# Liver proteome in human autoimmune hepatitis, steatotic liver disease and healthy liver

Liver tissue was obtained from adults with newly diagnosed autoimmune hepatitis, adults with metabolic dysfunction-associated steatotic liver disease (MASLD), and healthy controls, and its proteins were quantified by label-free data-independent acquisition. Autoimmune hepatitis is a chronic immune-mediated attack on hepatocytes with lymphocyte and plasma cell infiltration. MASLD is fat accumulation in the liver linked to obesity and metabolic syndrome. The two can be hard to tell apart clinically.

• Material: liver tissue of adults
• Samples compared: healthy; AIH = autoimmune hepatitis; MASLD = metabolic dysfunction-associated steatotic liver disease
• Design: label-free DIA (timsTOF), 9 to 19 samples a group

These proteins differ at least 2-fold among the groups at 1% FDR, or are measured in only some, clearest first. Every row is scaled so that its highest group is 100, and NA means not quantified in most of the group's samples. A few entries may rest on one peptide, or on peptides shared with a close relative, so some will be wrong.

Gene	Protein	healthy	AIH	MASLD
LGALS4	Galectin-4	13	100	90
STAT1	Signal transducer and activator of transcription 1-alpha/beta	25	100	39
UGT2B17	UDP-glucuronosyltransferase 2B17	77	6	100
GBP5	Guanylate-binding protein 5	26	100	37
MZB1	Marginal zone B- and B1-cell-specific protein	19	100	29
TAPBP	Tapasin	31	100	47
MVP	Major vault protein	33	100	68
PACSIN3	Protein kinase C and casein kinase substrate in neurons protein 3	100	33	47
CBFA2T3	Protein CBFA2T3	100	36	47
MCM7	DNA replication licensing factor MCM7	33	100	62
CD74	HLA class II histocompatibility antigen gamma chain	29	100	40
TAP1	Antigen peptide transporter 1	40	100	53
FAM151A	Protein FAM151A	100	25	66
CORO1A	Coronin-1A	32	100	55
HMGN2	Non-histone chromosomal protein HMG-17	27	100	87
PPP1R1A	Protein phosphatase 1 regulatory subunit 1A	100	32	60
PLIN2	Perilipin-2	29	30	100
PLIN1	Perilipin-1	29	31	100
ISG20	Interferon-stimulated gene 20 kDa protein	28	100	36
CD99L2	CD99 antigen-like protein 2	100	42	48
DNPH1	5-hydroxymethyl-dUMP N-hydrolase	100	44	51
KIAA1191	Putative monooxygenase p33MONOX	100	41	34
MSN	Moesin	48	100	89
GLTP	Glycolipid transfer protein	36	100	92
H1-5	Histone H1.5	33	100	43
TAP2	Antigen peptide transporter 2	46	100	54
GGACT	Gamma-glutamylaminecyclotransferase	100	40	63
ESPN	Espin	100	44	70
MNDA	Myeloid cell nuclear differentiation antigen	39	100	55
OAT	Ornithine aminotransferase, mitochondrial	100	39	35
SYK	Tyrosine-protein kinase SYK	40	100	76
LGALS9	Galectin-9	47	100	70
WARS1	Tryptophan--tRNA ligase, cytoplasmic	46	100	58
HLA-B	HLA class I histocompatibility antigen, B alpha chain	44	100	43
CCR1	C-C chemokine receptor type 1	45	100	63
CHCHD10	Coiled-coil-helix-coiled-coil-helix domain-containing protein 10, mitochondrial	100	36	41
CA14	Carbonic anhydrase 14	100	37	46
ME1	NADP-dependent malic enzyme	42	67	100
PSMB10	Proteasome subunit beta type-10	47	100	65
NNMT	Nicotinamide N-methyltransferase	78	100	37
HLA-DQA1	HLA class II histocompatibility antigen, DQ alpha 1 chain	39	100	47
PTPRC	Receptor-type tyrosine-protein phosphatase C	45	100	56
TTC36	Tetratricopeptide repeat protein 36	100	47	61
ICOSLG	ICOS ligand	100	48	67
KCNAB2	Voltage-gated potassium channel subunit beta-2	40	100	66
GALK1	Galactokinase	100	42	81
LPGAT1	Acyl-CoA:lysophosphatidylglycerol acyltransferase 1	49	79	100
CTSS	Cathepsin S	47	100	59
GBP1	Guanylate-binding protein 1	54	100	49
PTMS	Parathymosin	100	46	57
SAMHD1	Deoxynucleoside triphosphate triphosphohydrolase SAMHD1	49	100	65
ANXA2	Annexin A2	40	100	73
GSTA2	Glutathione S-transferase A2	100	26	40
IFI30	Gamma-interferon-inducible lysosomal thiol reductase	41	100	62
SOAT1	Sterol O-acyltransferase 1	45	100	64
P4HA1	Prolyl 4-hydroxylase subunit alpha-1	100	75	41
MCM3	DNA replication licensing factor MCM3	48	100	72
RAC1	Ras-related C3 botulinum toxin substrate 1	33	94	100
THAP4	Peroxynitrite isomerase THAP4	100	49	60
HEBP2	Heme-binding protein 2	100	48	57
IGHA1	Immunoglobulin heavy constant alpha 1	29	100	68
HSPE1	10 kDa heat shock protein, mitochondrial	100	46	47
TTR	Transthyretin	100	45	68
FAM157A/FAM157B/FAM157C	Putative protein FAM157A	100	32	39
NCF1C	Putative neutrophil cytosol factor 1C	49	100	58
CYP4F22	Ultra-long-chain fatty acid omega-hydroxylase	44	65	100
MCM5	DNA replication licensing factor MCM5	46	100	71
CD2	T-cell surface antigen CD2	29	100	NA
EFHD1	EF-hand domain-containing protein D1	100	39	64
PKM	Pyruvate kinase PKM	47	100	68
CD99	CD99 antigen	100	42	49
FXYD1	Phospholemman	100	46	61
SS18L1	Calcium-responsive transactivator	100	42	52
CD53	Leukocyte surface antigen CD53	46	100	52
HLA-A	HLA class I histocompatibility antigen, A alpha chain	51	100	47
GZMK	Granzyme K	38	100	57
DPY30	Protein dpy-30 homolog	100	74	46
FCER1G	High affinity immunoglobulin epsilon receptor subunit gamma	54	100	48
WAS	Actin nucleation-promoting factor WAS	49	100	52
RAC2	Ras-related C3 botulinum toxin substrate 2	42	100	63
GBP2	Guanylate-binding protein 2	50	100	50
NCF1B/NCF1	Putative neutrophil cytosol factor 1B	NA	100	44
CALB2	Calretinin	100	53	40
HSD17B13	17-beta-hydroxysteroid dehydrogenase 13	33	63	100
TRIM15	E3 ubiquitin-protein ligase TRIM15	44	100	81
CPA3	Mast cell carboxypeptidase A	32	67	100
GPX2	Glutathione peroxidase 2	45	100	68
ESAM	Endothelial cell-selective adhesion molecule	100	50	54
PGAM2	Phosphoglycerate mutase 2	100	48	73
IL4I1	L-amino-acid oxidase	42	100	49
IGHG1	Immunoglobulin heavy constant gamma 1	45	100	74
TSTD1	Thiosulfate:glutathione sulfurtransferase	100	51	49
NPY	Pro-neuropeptide Y	100	51	42
LGALS3	Galectin-3	46	100	59
IGHV1-3	Immunoglobulin heavy variable 1-3	48	100	62
CAVIN3	Caveolae-associated protein 3	100	50	50
QTRT2	Queuine tRNA-ribosyltransferase accessory subunit 2	47	100	96
HLA-DMB	HLA class II histocompatibility antigen, DM beta chain	44	100	53
ACSL4	Long-chain-fatty-acid--CoA ligase 4	46	100	52
SCD	Stearoyl-CoA desaturase	46	70	100
IGLV3-19	Immunoglobulin lambda variable 3-19	45	100	60
CD34	Hematopoietic progenitor cell antigen CD34	100	46	39
CAPG	Macrophage-capping protein	47	100	67
HLA-F	HLA class I histocompatibility antigen, alpha chain F	45	100	66
HKDC1	Hexokinase HKDC1	47	100	46
IGHV4-34	Immunoglobulin heavy variable 4-34	45	100	71
IGHV3OR16-12	Immunoglobulin heavy variable 3/OR16-12 (non-functional)	45	100	89
IGHV3-49	Immunoglobulin heavy variable 3-49	47	100	67
FABP5	Fatty acid-binding protein 5	50	100	74
IGHV3-72	Immunoglobulin heavy variable 3-72	45	100	72
TOMM6	Mitochondrial import receptor subunit TOM6 homolog	100	59	50
C1QC	Complement C1q subcomponent subunit C	48	100	91
HMGCS1	Hydroxymethylglutaryl-CoA synthase, cytoplasmic	43	66	100
DDAH1	N(G),N(G)-dimethylarginine dimethylaminohydrolase 1	100	48	67
IGHA2	Immunoglobulin heavy constant alpha 2 (A2m marker)	47	100	74
OSTC	Oligosaccharyltransferase complex subunit OSTC	48	100	95
HMGN4	High mobility group nucleosome-binding domain-containing protein 4	50	100	67

Proteins peaking in autoimmune hepatitis include interferon-inducible and antigen-presentation machinery (STAT1, GBP5, ISG20, TAP1, TAP2, tapasin, CD74) and leukocyte markers such as PTPRC, CORO1A and the plasma-cell protein MZB1. Part of this signal likely reflects the immune infiltrate rather than changes within hepatocytes. In MASLD, the lipid-droplet coat proteins perilipin-1 and perilipin-2 peak, consistent with steatosis.